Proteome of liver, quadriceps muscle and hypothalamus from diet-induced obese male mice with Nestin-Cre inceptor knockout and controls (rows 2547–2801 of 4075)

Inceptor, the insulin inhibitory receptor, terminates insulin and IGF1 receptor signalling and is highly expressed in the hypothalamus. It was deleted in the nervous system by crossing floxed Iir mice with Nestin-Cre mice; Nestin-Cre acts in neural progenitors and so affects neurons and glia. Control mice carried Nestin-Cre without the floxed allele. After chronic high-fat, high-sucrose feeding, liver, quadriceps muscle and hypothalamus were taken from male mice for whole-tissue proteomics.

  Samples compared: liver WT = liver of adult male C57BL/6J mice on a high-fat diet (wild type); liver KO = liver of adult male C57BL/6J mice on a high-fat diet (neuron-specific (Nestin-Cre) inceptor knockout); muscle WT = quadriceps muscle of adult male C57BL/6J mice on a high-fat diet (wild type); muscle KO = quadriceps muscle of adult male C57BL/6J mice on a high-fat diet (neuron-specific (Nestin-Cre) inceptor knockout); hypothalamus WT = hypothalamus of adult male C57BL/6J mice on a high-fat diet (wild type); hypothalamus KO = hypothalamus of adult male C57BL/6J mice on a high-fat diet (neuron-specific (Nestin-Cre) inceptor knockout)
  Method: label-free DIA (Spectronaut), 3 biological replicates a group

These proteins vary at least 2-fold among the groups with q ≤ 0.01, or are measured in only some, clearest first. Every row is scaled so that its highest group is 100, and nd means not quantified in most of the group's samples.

| Gene | Description | liver WT | liver KO | muscle WT | muscle KO | hypothalamus WT | hypothalamus KO |
| --- | --- | --- | --- | --- | --- | --- | --- |
| Ppp1r11 | E3 ubiquitin-protein ligase PPP1R11 | 28 | 31 | 27 | 19 | 100 | 85 |
| Rpl38 | Large ribosomal subunit protein eL38 | 100 | 67 | 26 | 21 | 33 | 40 |
| Actl6b | Actin-like protein 6B | 26 | nd | 39 | 24 | 98 | 100 |
| Paip1 | Isoform of Q8VE62, MIF4G domain-containing protein | 36 | 31 | 45 | 52 | 95 | 100 |
| Klhl22 | Kelch-like protein 22 | 25 | 32 | 86 | 100 | 82 | 79 |
| Ndc1 | Nucleoporin NDC1 | 100 | 69 | 68 | 70 | 13 | 14 |
| Dync1i2 | Cytoplasmic dynein 1 intermediate chain 2 | 35 | 29 | 46 | 52 | 84 | 100 |
| Mpp1 | 55 kDa erythrocyte membrane protein | 50 | 54 | 31 | 24 | 100 | 96 |
| Serpina10 | Protein Z-dependent protease inhibitor | 100 | 41 | nd | nd | 11 | 33 |
| Rpl23 | Large ribosomal subunit protein uL14 | 100 | 82 | 40 | 40 | 32 | 36 |
| Tubgcp3 | Gamma-tubulin complex component 3 | 24 | 24 | 40 | 39 | 100 | 82 |
| Iars1 | Isoleucine--tRNA ligase, cytoplasmic | 92 | 91 | 100 | 98 | 38 | 38 |
| Ppm1l | Protein phosphatase 1L | 24 | 23 | 100 | 60 | 59 | 60 |
| Trip4 | Activating signal cointegrator 1 | 64 | 100 | 15 | 15 | 27 | 21 |
| G3bp1 | Ras GTPase-activating protein-binding protein 1 | 95 | 100 | 64 | 47 | 32 | 28 |
| Gfm1 | Elongation factor G, mitochondrial | 73 | 67 | 89 | 100 | 27 | 29 |
| Timm10 | Mitochondrial import inner membrane translocase subunit Tim10 | 38 | 21 | 23 | 27 | 100 | 98 |
| Kidins220 | Isoform of E9Q9B7, ANK_REP_REGION domain-containing protein | 22 | 36 | 92 | 36 | 100 | 87 |
| Cops8 | COP9 signalosome complex subunit 8 | 29 | 28 | 40 | 46 | 100 | 95 |
| Snu13 | NHP2-like protein 1 | 100 | 78 | 33 | 36 | 96 | 86 |
| Hnrnph1 | Heterogeneous nuclear ribonucleoprotein H | 47 | 40 | 32 | 39 | 100 | 100 |
| Fbxl20 | F-box/LRR-repeat protein 20 | nd | 16 | nd | nd | 100 | 68 |
| Rpl23a | Large ribosomal subunit protein uL23 | 100 | 77 | 40 | 35 | 37 | 36 |
| Pdcd6ip | Programmed cell death 6-interacting protein | 39 | 31 | 25 | 32 | 100 | 84 |
| Bloc1s4 | Biogenesis of lysosome-related organelles complex 1 subunit 4 | 100 | 90 | 75 | 64 | 21 | 26 |
| Xpo7 | Exportin-7 | 49 | 45 | 28 | 34 | 90 | 100 |
| Dctn6 | Dynactin subunit 6 | 25 | 39 | 84 | 87 | 100 | 95 |
| Reep5 | Receptor expression-enhancing protein 5 | nd | nd | 33 | 11 | 100 | 86 |
| Oxa1l | Mitochondrial inner membrane protein OXA1L | 79 | 100 | 92 | 81 | 27 | 30 |
| Thbs1 | Thrombospondin-1 | 100 | 87 | 73 | nd | 15 | 15 |
| Tmed7 | GOLD domain-containing protein | 100 | 86 | 34 | 35 | 54 | 52 |
| Hnrnpd | Heterogeneous nuclear ribonucleoprotein D0 | 53 | 51 | 28 | 32 | 100 | 88 |
| Ddrgk1 | DDRGK domain-containing protein 1 | 100 | 82 | nd | nd | 27 | 27 |
| Spryd3 | B30.2/SPRY domain-containing protein | 34 | 32 | nd | nd | 86 | 100 |
| Txnl4a | Thioredoxin-like protein 4A | 28 | 16 | nd | nd | 73 | 100 |
| Qrsl1 | Glutamyl-tRNA(Gln) amidotransferase subunit A, mitochondrial | 19 | 28 | 100 | 72 | 56 | 45 |
| Kpna6 | Importin subunit alpha-7 | 21 | 20 | nd | nd | 100 | 96 |
| Mov10 | Putative helicase MOV-10 | 100 | 58 | nd | nd | 16 | 17 |
| Igfals | Insulin-like growth factor-binding protein complex acid labile subunit | 100 | 61 | nd | 54 | 32 | nd |
| Fermt2 | Fermitin family homolog 2 | 75 | 72 | 100 | 89 | 31 | 34 |
| Tmlhe | Trimethyllysine dioxygenase, mitochondrial | 90 | 100 | 53 | 58 | 23 | 18 |
| Nat8 | N-acetyltransferase 8 | 45 | 100 | nd | nd | 6 | nd |
| Ehd4 | EH domain-containing protein 4 | 28 | 28 | 99 | 100 | 82 | 78 |
| Ndufb6 | NADH dehydrogenase [ubiquinone] 1 beta subcomplex subunit 6 | 23 | 27 | 90 | 100 | 63 | 70 |
| Dlst | Dihydrolipoyllysine-residue succinyltransferase component of 2-oxoglutarate dehydrogenase complex, mitochondrial | 32 | 32 | 100 | 85 | 32 | 32 |
| Parp1 | Isoform of P11103, Poly | 70 | 66 | 100 | 94 | 30 | 24 |
| Ikbkb | Inhibitor of nuclear factor kappa-B kinase subunit beta | 53 | 14 | nd | nd | 97 | 100 |
| Bltp3b | Bridge-like lipid transfer protein family member 3B | 41 | 25 | nd | nd | 100 | 95 |
| Fastkd2 | FAST kinase domain-containing protein 2, mitochondrial | 47 | 77 | 100 | 76 | 23 | 24 |
| Elp3 | Elongator complex protein 3 | 40 | 45 | 27 | 16 | 100 | 91 |
| Retreg2 | Reticulophagy regulator 2 | 11 | 10 | nd | nd | 95 | 100 |
| Daglb | Diacylglycerol lipase-beta | 26 | 91 | nd | nd | 100 | 49 |
| Ablim3 | Actin-binding LIM protein 3 | 52 | 11 | nd | nd | 100 | 88 |
| Gpc4 | Glypican-4 | 44 | 42 | 26 | 44 | 100 | 74 |
| Eif4b | Eukaryotic translation initiation factor 4B | 35 | 27 | 25 | 23 | 85 | 100 |
| Pbdc1 | Protein PBDC1 | 14 | 28 | 29 | 100 | 62 | 67 |
| Ndufa10 | NADH dehydrogenase [ubiquinone] 1 alpha subcomplex subunit 10, mitochondrial | 27 | 25 | 78 | 78 | 96 | 100 |
| Pik3r2 | Phosphatidylinositol 3-kinase regulatory subunit beta | 14 | 18 | nd | nd | 100 | 92 |
| Dnajb4 | DnaJ homolog subfamily B member 4 | 42 | 30 | 100 | 98 | 73 | 70 |
| Rnf25 | E3 ubiquitin-protein ligase RNF25 | 38 | 9 | nd | nd | 100 | 81 |
| Ergic3 | Endoplasmic reticulum-Golgi intermediate compartment protein 3 | 75 | 100 | 81 | 79 | 30 | 28 |
| Kpna3 | Importin subunit alpha-4 | 30 | 36 | 100 | 89 | 29 | 29 |
| Fdx2 | Ferredoxin-2, mitochondrial | 29 | 19 | nd | nd | 100 | 100 |
| Ddx19b | RNA helicase | 42 | 42 | 88 | 100 | 35 | 34 |
| Borcs6 | BLOC-1-related complex subunit 6 | 12 | nd | nd | nd | 100 | 74 |
| Gucy1b1 | Guanylate cyclase soluble subunit beta-1 | 24 | 35 | 45 | 39 | 97 | 100 |
| Pls1 | Plastin-1 | 59 | 100 | 33 | 32 | 39 | 51 |
| Ilf3 | Interleukin enhancer-binding factor 3 | 31 | 32 | 34 | 37 | 94 | 100 |
| Hikeshi | Protein Hikeshi | 15 | 20 | 100 | nd | 50 | 52 |
| Capza1 | F-actin-capping protein subunit alpha-1 | 24 | 21 | 66 | 10 | 100 | 87 |
| S100a1 | Isoform of P56565, Protein S100 | 23 | 18 | 38 | 24 | 80 | 100 |
| Elp1 | Elongator complex protein 1 | 29 | 36 | 22 | 24 | 97 | 100 |
| Tdrkh | Tudor and KH domain-containing protein | 28 | 21 | 88 | 79 | 100 | 92 |
| Lgals3bp | Galectin-3-binding protein | 56 | 100 | 29 | 28 | 20 | 16 |
| Map2k7 | Dual specificity mitogen-activated protein kinase kinase 7 | 23 | 34 | 73 | 59 | 100 | 99 |
| Cpd | Carboxypeptidase D | 24 | 23 | nd | nd | 100 | 98 |
| Optn | Optineurin | 80 | 100 | 98 | 91 | 33 | 27 |
| Hint1 | Adenosine 5'-monophosphoramidase HINT1 | 38 | 39 | 100 | 90 | 45 | 38 |
| Hsd17b7 | 3-keto-steroid reductase/17-beta-hydroxysteroid dehydrogenase 7 | 100 | 39 | nd | nd | 25 | 9 |
| Dnajb11 | DnaJ homolog subfamily B member 11 | 67 | 100 | 60 | 45 | 18 | 36 |
| Hyou1 | Hypoxia up-regulated protein 1 | 100 | 90 | 38 | 37 | 82 | 81 |
| Uqcrq | Cytochrome b-c1 complex subunit 8 | 30 | 32 | 100 | 88 | 37 | 27 |
| Pcdh1 | Isoform of Q8CFX3, Protocadherin 1 | 15 | 25 | nd | nd | 100 | 93 |
| Srsf7 | Serine/arginine-rich splicing factor 7 | 79 | 100 | 32 | 30 | 85 | 85 |
| Zfpl1 | Zinc finger protein-like 1 | 83 | 100 | 21 | 19 | 52 | 51 |
| Cbr1 | Carbonyl reductase [NADPH] 1 | 100 | 100 | 38 | 43 | 85 | 72 |
| Ndufa2 | NADH dehydrogenase [ubiquinone] 1 alpha subcomplex subunit 2 | 34 | 29 | 85 | 100 | 78 | 83 |
| Poldip2 | Polymerase delta-interacting protein 2 | 100 | 96 | 54 | 49 | 27 | 28 |
| Snx2 | Sorting nexin-2 | 100 | 96 | 36 | 40 | 88 | 85 |
| Ahsg | Alpha-2-HS-glycoprotein | 92 | 72 | 100 | 96 | 33 | 22 |
| Igtp | Immunity-related GTPase family M protein 3 | 88 | 90 | 100 | 99 | 14 | 16 |
| Svip | Small VCP/p97-interacting protein | nd | nd | 21 | nd | 100 | 94 |
| Ndufa7 | NADH dehydrogenase [ubiquinone] 1 alpha subcomplex subunit 7 | 26 | 26 | 90 | 100 | 52 | 68 |
| Gsdmd | Gasdermin-D | 100 | 65 | nd | nd | 14 | nd |
| Atp6v1d | V-type proton ATPase subunit D | 19 | 23 | nd | nd | 100 | 87 |
| Rpl27a | Large ribosomal subunit protein uL15 | 100 | 84 | 42 | 43 | 41 | 36 |
| Hint3 | Adenosine 5'-monophosphoramidase HINT3 | 35 | 36 | 86 | 100 | 75 | 78 |
| Slc25a51 | Mitochondrial nicotinamide adenine dinucleotide transporter SLC25A51 | 26 | 40 | 85 | 100 | 97 | 91 |
| Ca2 | Carbonic anhydrase 2 | 23 | 22 | 20 | 20 | 97 | 100 |
| Ogfrl1 | Opioid growth factor receptor-like protein 1 | 13 | 21 | nd | nd | 60 | 100 |
| Rpl17 | Large ribosomal subunit protein uL22 | 100 | 82 | 27 | 28 | 75 | 67 |
| Snrpg | Small nuclear ribonucleoprotein G | 75 | 61 | 28 | 27 | 100 | 97 |
| Apoo | MICOS complex subunit Mic26 | 22 | 23 | 95 | 100 | 69 | 86 |
| Eml4 | Echinoderm microtubule-associated protein-like 4 | 30 | 38 | 95 | 100 | 30 | 31 |
| Ckap4 | Cytoskeleton-associated protein 4 | 47 | 11 | nd | nd | 100 | 81 |
| Rpap1 | RNA polymerase II-associated protein 1 | 10 | 29 | 72 | 100 | 14 | 17 |
| Asah1 | Acid ceramidase | 90 | 96 | 35 | 34 | 92 | 100 |
| Pip5k1a | Phosphatidylinositol 4-phosphate 5-kinase type-1 alpha | 13 | 18 | 100 | 85 | 26 | 39 |
| Iba57 | Iron-sulfur cluster assembly factor IBA57, mitochondrial | 47 | 58 | 100 | 98 | 29 | 28 |
| Ate1 | Arginyl-tRNA--protein transferase 1 | 37 | 27 | 64 | 69 | 96 | 100 |
| Ppm1h | Protein phosphatase 1H | nd | 9 | nd | nd | 91 | 100 |
| Dcun1d1 | DCN1-like protein 1 | 40 | 45 | 87 | 100 | 34 | 34 |
| Map2k2 | Dual specificity mitogen-activated protein kinase kinase 2 | 29 | 34 | 100 | 86 | 45 | 45 |
| Apip | Methylthioribulose-1-phosphate dehydratase | 68 | 64 | 77 | 100 | 25 | 23 |
| Arhgef17 | Rho guanine nucleotide exchange factor 17 | 14 | 25 | 66 | 50 | 100 | 75 |
| Cops3 | COP9 signalosome complex subunit 3 | 32 | 25 | 37 | 58 | 98 | 100 |
| Ivd | Isovaleryl-CoA dehydrogenase, mitochondrial | 100 | 99 | 78 | 78 | 25 | 32 |
| Rab22a | Ras-related protein Rab-22A | 10 | 12 | 83 | 100 | 32 | 27 |
| Ciao3 | Cytosolic iron-sulfur assembly component 3 | 77 | 100 | 59 | 57 | 32 | 27 |
| Dnajc12 | DnaJ homolog subfamily C member 12 | 17 | 42 | nd | nd | 100 | 100 |
| Ascc1 | Activating signal cointegrator 1 complex subunit 1 | 70 | 100 | 28 | 49 | 16 | 18 |
| Pgm3 | Phosphoacetylglucosamine mutase | 85 | 100 | 25 | 24 | 49 | 58 |
| Pla2g6 | 85/88 kDa calcium-independent phospholipase A2 | 94 | 100 | 48 | 80 | 26 | 37 |
| Ptges3 | Prostaglandin E synthase 3 | 74 | 70 | 26 | 38 | 100 | 96 |
| Igha | Isoform of A0A0A6YXW6, Immunoglobulin heavy constant alpha | 100 | 60 | nd | nd | 29 | 32 |
| Strn | Striatin | 29 | 53 | 29 | 27 | 100 | 99 |
| Dhrs7b | Dehydrogenase/reductase SDR family member 7B | 100 | 83 | 67 | 56 | 34 | 35 |
| Vwf | von Willebrand factor | 100 | 67 | nd | nd | 20 | 22 |
| Erp29 | Endoplasmic reticulum resident protein 29 | 37 | 41 | 44 | 26 | 100 | 84 |
| Ric8a | Chaperone Ric-8A | 15 | 15 | 59 | 100 | 64 | 71 |
| Afg3l2 | Mitochondrial inner membrane m-AAA protease component AFG3L2 | 30 | 28 | 51 | 55 | 100 | 96 |
| Ube2f | NEDD8-conjugating enzyme UBE2F | 20 | 13 | 81 | 100 | 53 | 59 |
| Phactr4 | Phosphatase and actin regulator 4 | 100 | 100 | 32 | 29 | 37 | 37 |
| Znf207 | BUB3-interacting and GLEBS motif-containing protein ZNF207 | 100 | 88 | 19 | 20 | 70 | 78 |
| Ndufs5 | NADH dehydrogenase [ubiquinone] iron-sulfur protein 5 | 27 | 26 | 100 | 83 | 31 | 30 |
| Hagh | Hydroxyacylglutathione hydrolase, mitochondrial | 100 | 98 | 42 | 56 | 38 | 38 |
| Stat5a | Signal transducer and activator of transcription 5A | 43 | 41 | 100 | 87 | 35 | 29 |
| Cct2 | T-complex protein 1 subunit beta | 54 | 51 | 31 | 39 | 100 | 83 |
| Gapvd1 | GTPase-activating protein and VPS9 domain-containing protein 1 | 60 | 52 | 24 | 22 | 100 | 95 |
| Capn2 | Calpain-2 catalytic subunit | 35 | 29 | 59 | 68 | 93 | 100 |
| Sf1 | Splicing factor 1 | 100 | 100 | 28 | 38 | 58 | 61 |
| Ranbp3 | Ran-binding protein 3 | 63 | 67 | 41 | 23 | 100 | 98 |
| Pakap | Isoform of O54931, AKAP2_C domain-containing protein | 34 | 32 | 22 | 37 | 100 | 98 |
| Rab2a | Ras-related protein Rab-2A | 35 | 39 | 64 | 64 | 98 | 100 |
| Eif2b2 | Translation initiation factor eIF2B subunit beta | 100 | 82 | 37 | 54 | 21 | 25 |
| Mrpl42 | Large ribosomal subunit protein mL42 | 35 | 50 | 87 | 100 | 29 | 29 |
| Hsp90ab1 | Heat shock protein HSP 90-beta | 47 | 38 | 34 | 36 | 95 | 100 |
| Fcho2 | F-BAR domain only protein 2 | 93 | 100 | 71 | 65 | 27 | 29 |
| Eif3h | Eukaryotic translation initiation factor 3 subunit H | 67 | 100 | 75 | 51 | 27 | 30 |
| Tjp1 | Isoform of P39447, Tight junction protein ZO-1 | 84 | 100 | 37 | 35 | 65 | 66 |
| L2hgdh | L-2-hydroxyglutarate dehydrogenase, mitochondrial | 50 | 60 | 80 | 100 | 27 | 26 |
| Gipc1 | PDZ domain-containing protein GIPC1 | 21 | 17 | nd | 22 | 96 | 100 |
| Tle5 | TLE family member 5 | 18 | 29 | nd | nd | 100 | 96 |
| Hnrnpl | Isoform of Q8R081, Heterogeneous nuclear ribonucleoprotein L | 50 | 59 | 34 | 40 | 93 | 100 |
| Osbpl8 | Oxysterol-binding protein-related protein 8 | 54 | 71 | 21 | 26 | 80 | 100 |
| Frg1 | Protein FRG1 | 62 | 100 | 46 | 42 | 21 | 23 |
| Atp5pd | ATP synthase peripheral stalk subunit d, mitochondrial | 34 | 29 | 97 | 100 | 69 | 68 |
| Gatd1 | Glutamine amidotransferase-like class 1 domain-containing protein 1 | 18 | 24 | nd | nd | 94 | 100 |
| Csnk2b | Casein kinase II subunit beta | 53 | 69 | 44 | 18 | 82 | 100 |
| Rps14 | Small ribosomal subunit protein uS11 | 99 | 85 | 26 | 27 | 96 | 100 |
| Nt5c1a | Cytosolic 5'-nucleotidase 1A | nd | nd | 98 | 100 | 18 | 15 |
| Hnrnpll | Heterogeneous nuclear ribonucleoprotein L-like | 73 | 65 | 31 | 31 | 100 | 93 |
| Lrrc47 | Leucine-rich repeat-containing protein 47 | 41 | 35 | 99 | 92 | 98 | 100 |
| Ndufs7 | NADH dehydrogenase [ubiquinone] iron-sulfur protein 7, mitochondrial | 25 | 24 | 78 | 100 | 64 | 68 |
| Sdf2 | Stromal cell-derived factor 2 | 61 | 51 | 100 | 91 | 23 | 26 |
| Nploc4 | Nuclear protein localization protein 4 homolog | 54 | 57 | 100 | 81 | 33 | 31 |
| Abhd12 | Lysophosphatidylserine lipase ABHD12 | 35 | 41 | 52 | 59 | 97 | 100 |
| Nae1 | NEDD8-activating enzyme E1 regulatory subunit | 40 | 33 | 97 | 100 | 82 | 74 |
| Depdc5 | GATOR1 complex protein DEPDC5 | 19 | 31 | 39 | 100 | 59 | 52 |
| Vrk1 | Serine/threonine-protein kinase VRK1 | 78 | 100 | 34 | 58 | 26 | 32 |
| Pank2 | Pantothenate kinase 2, mitochondrial | 21 | 16 | nd | nd | 86 | 100 |
| Specc1l | Cytospin-A | 22 | 15 | nd | nd | 96 | 100 |
| Mob1b | MOB kinase activator 1B | 73 | 79 | 100 | 92 | 30 | 33 |
| Vezf1 | Isoform of Q5SXC4, Vascular endothelial zinc finger 1 | 24 | 40 | 100 | 86 | 52 | 48 |
| Clic4 | Chloride intracellular channel protein 4 | 97 | 85 | 31 | 29 | 100 | 95 |
| Hbs1l | HBS1-like protein | 30 | 28 | 100 | 41 | 22 | 22 |
| Hspa8 | Heat shock cognate 71 kDa protein | 36 | 33 | 63 | 71 | 95 | 100 |
| Heatr5a | HEAT repeat-containing protein 5A | 72 | 68 | 100 | 91 | 35 | 15 |
| Gpd2 | Glycerol-3-phosphate dehydrogenase, mitochondrial | 31 | 31 | 94 | 100 | 98 | 86 |
| Wdtc1 | WD and tetratricopeptide repeats protein 1 | 68 | 69 | 100 | 68 | 24 | 17 |
| Tmem43 | Transmembrane protein 43 | 26 | 30 | 100 | 88 | 60 | 54 |
| Ndufab1 | Acyl carrier protein, mitochondrial | 33 | 24 | 75 | 100 | 40 | 33 |
| Osbp | Oxysterol-binding protein 1 | 50 | 37 | 100 | 96 | 42 | 45 |
| Mief1 | Mitochondrial dynamics protein MID51 | 17 | nd | nd | nd | 90 | 100 |
| Dennd6a | Protein DENND6A | 26 | 80 | nd | 74 | 94 | 100 |
| Hnrnpm | Heterogeneous nuclear ribonucleoprotein M | 87 | 68 | 37 | 38 | 100 | 94 |
| Ip6k1 | Inositol hexakisphosphate kinase 1 | 27 | 21 | nd | nd | 100 | 96 |
| Mrpl53 | Large ribosomal subunit protein mL53 | 78 | 64 | 100 | 97 | 24 | 33 |
| Taok1 | Serine/threonine-protein kinase TAO1 | 30 | 26 | 45 | 24 | 100 | 94 |
| Grin2a | Glutamate receptor ionotropic, NMDA 2A | nd | nd | 76 | 100 | 28 | 18 |
| Fbxl15 | F-box/LRR-repeat protein 15 | 34 | 46 | 26 | 25 | 90 | 100 |
| Ndufs6 | NADH dehydrogenase [ubiquinone] iron-sulfur protein 6, mitochondrial | 29 | 25 | 82 | 100 | 58 | 59 |
| Cdc42 | Cell division control protein 42 homolog | 37 | 38 | 50 | 66 | 98 | 100 |
| Dhrs7c | Dehydrogenase/reductase SDR family member 7C | nd | 100 | 63 | 81 | 43 | 44 |
| Gtpbp3 | 5-taurinomethyluridine-[tRNA] synthase subunit GTPB3, mitochondrial | 22 | 21 | 100 | nd | 22 | 19 |
| Ndufa6 | NADH dehydrogenase [ubiquinone] 1 alpha subcomplex subunit 6 | 33 | 37 | 100 | 95 | 21 | 17 |
| Fam171b | Protein FAM171B | 100 | 11 | nd | nd | 25 | 28 |
| Tns2 | Tensin-2 | 74 | 95 | 100 | 86 | 26 | 26 |
| Ndufs1 | NADH-ubiquinone oxidoreductase 75 kDa subunit, mitochondrial | 31 | 30 | 95 | 100 | 82 | 82 |
| Rps3a | Small ribosomal subunit protein eS1 | 100 | 66 | 25 | 35 | 28 | 34 |
| Tbca | Tubulin-specific chaperone A | 25 | 24 | nd | nd | 98 | 100 |
| Pdcd11 | Protein RRP5 homolog | 92 | 100 | 80 | 69 | 25 | 28 |
| Tubg1 | Tubulin gamma-1 chain | 29 | 40 | 59 | 36 | 100 | 94 |
| Kif3b | Kinesin-like protein KIF3B | 16 | 20 | 24 | nd | 100 | 98 |
| Cpped1 | Serine/threonine-protein phosphatase CPPED1 | 51 | 52 | 84 | 100 | 25 | 31 |
| Mrpl39 | Large ribosomal subunit protein mL39 | 57 | 46 | 94 | 100 | 14 | 30 |
| Rps21 | Small ribosomal subunit protein eS21 | 100 | 64 | 30 | 25 | 27 | 31 |
| Dnaja4 | DnaJ homolog subfamily A member 4 | nd | 13 | 100 | 74 | 34 | 35 |
| Lnpep | Leucyl-cystinyl aminopeptidase | 29 | 38 | 100 | 90 | 46 | 51 |
| Rragb | Ras-related GTP-binding protein B | 40 | 29 | 98 | 100 | 52 | 70 |
| Cdkn1b | Cyclin-dependent kinase inhibitor 1B | 39 | 24 | 48 | 54 | 91 | 100 |
| Gpd1l | Glycerol-3-phosphate dehydrogenase 1-like protein | 29 | 31 | 62 | 63 | 100 | 94 |
| Bud31 | Protein BUD31 homolog | 54 | 16 | nd | nd | 100 | 94 |
| Pdxdc1 | Pyridoxal-dependent decarboxylase domain-containing protein 1 | 50 | 40 | nd | nd | 100 | 97 |
| Plcd1 | 1-phosphatidylinositol 4,5-bisphosphate phosphodiesterase delta-1 | 14 | 16 | 75 | 59 | 100 | 80 |
| Sccpdh | Saccharopine dehydrogenase-like oxidoreductase | nd | nd | 45 | 51 | 100 | 89 |
| Psma4 | Proteasome subunit alpha type-4 | 53 | 47 | 24 | 21 | 100 | 96 |
| Shroom2 | Protein Shroom2 | 22 | 20 | nd | nd | 100 | 95 |
| Vps33b | Vacuolar protein sorting-associated protein 33B | 21 | 16 | nd | nd | 97 | 100 |
| Scyl2 | SCY1-like protein 2 | 49 | 33 | nd | nd | 92 | 100 |
| Cops6 | COP9 signalosome complex subunit 6 | 41 | 32 | 77 | 69 | 100 | 93 |
| Habp2 | Factor VII-activating protease | 16 | 20 | nd | nd | 100 | 77 |
| Raver1 | Ribonucleoprotein PTB-binding 1 | 79 | 90 | 100 | 67 | 27 | 30 |
| Matr3 | Matrin-3 | 31 | 43 | 37 | 37 | 100 | 96 |
| Purb | Transcriptional regulator protein Pur-beta | 47 | 49 | 38 | 41 | 100 | 98 |
| Gimap4 | GTPase IMAP family member 4 | 100 | 26 | 61 | 36 | nd | nd |
| Tmcc3 | Transmembrane and coiled-coil domain protein 3 | 26 | 14 | nd | nd | 88 | 100 |
| Cnot2 | CCR4-NOT transcription complex subunit 2 | 28 | 16 | nd | nd | 100 | 98 |
| Sorcs3 | VPS10 domain-containing receptor SorCS3 | nd | nd | 100 | nd | 21 | 21 |
| Rab4a | Ras-related protein Rab-4A | 44 | 26 | 16 | nd | 79 | 100 |
| Thnsl2 | Threonine synthase-like 2 | 100 | 90 | 33 | 29 | 22 | 21 |
| Retreg3 | Reticulophagy regulator 3 | 49 | 100 | 76 | 48 | 27 | 19 |
| Rpl36 | Large ribosomal subunit protein eL36 | 96 | 100 | 85 | 75 | 37 | 30 |
| Usp39 | Ubiquitin carboxyl-terminal hydrolase 39 | 100 | 71 | 30 | 17 | 36 | 44 |
| Zfyve1 | Zinc finger FYVE domain-containing protein 1 | 41 | 53 | nd | nd | 75 | 100 |
| Sntb2 | Beta-2-syntrophin | 69 | 66 | 100 | 96 | 25 | 37 |
| Itgav | Integrin alpha-V | 33 | 43 | 69 | 71 | 89 | 100 |
| Ddhd1 | Isoform of Q80YA3, DDHD domain-containing protein | 24 | 22 | nd | nd | 89 | 100 |
| Slc35e1 | Solute carrier family 35 member E1 | 90 | 100 | 88 | 64 | 53 | 29 |
| Vps35 | Vacuolar protein sorting-associated protein 35 | 45 | 40 | 45 | 46 | 100 | 97 |
| Syvn1 | E3 ubiquitin-protein ligase synoviolin | 84 | 100 | 22 | 23 | 22 | 24 |
| Trappc12 | Trafficking protein particle complex subunit 12 | 78 | 69 | 60 | 23 | 100 | 90 |
| Fam50a | Protein FAM50A | 78 | 100 | 39 | 45 | 30 | 26 |
| Rps5 | Small ribosomal subunit protein uS7 | 91 | 100 | 25 | 32 | 26 | 23 |
| Uqcrc2 | Cytochrome b-c1 complex subunit 2, mitochondrial | 35 | 30 | 100 | 87 | 35 | 38 |
| Cox17 | Cytochrome c oxidase copper chaperone | 49 | 50 | 58 | 100 | 18 | 14 |
| Rpsa | Small ribosomal subunit protein uS2 | 100 | 78 | 39 | 33 | 61 | 58 |
| Snrnp70 | U1 small nuclear ribonucleoprotein 70 kDa | 79 | 82 | 46 | 33 | 91 | 100 |
| Sod1 | Superoxide dismutase [Cu-Zn] | 100 | 83 | 52 | 57 | 36 | 29 |
| Ghitm | Growth hormone-inducible transmembrane protein | 95 | 100 | 77 | 49 | 29 | 44 |
| Nat8f5 | Probable N-acetyltransferase family 8 member 5 | 100 | 14 | nd | nd | 19 | nd |
| Ndufa8 | NADH dehydrogenase [ubiquinone] 1 alpha subcomplex subunit 8 | 30 | 34 | 100 | 91 | 45 | 47 |
| Pdzd8 | PDZ domain-containing protein 8 | 40 | 15 | nd | nd | 100 | 93 |
| Uqcrc1 | Cytochrome b-c1 complex subunit 1, mitochondrial | 26 | 26 | 91 | 100 | 56 | 54 |
| Acap2 | Arf-GAP with coiled-coil, ANK repeat and PH domain-containing protein 2 | 82 | 80 | 29 | 26 | 81 | 100 |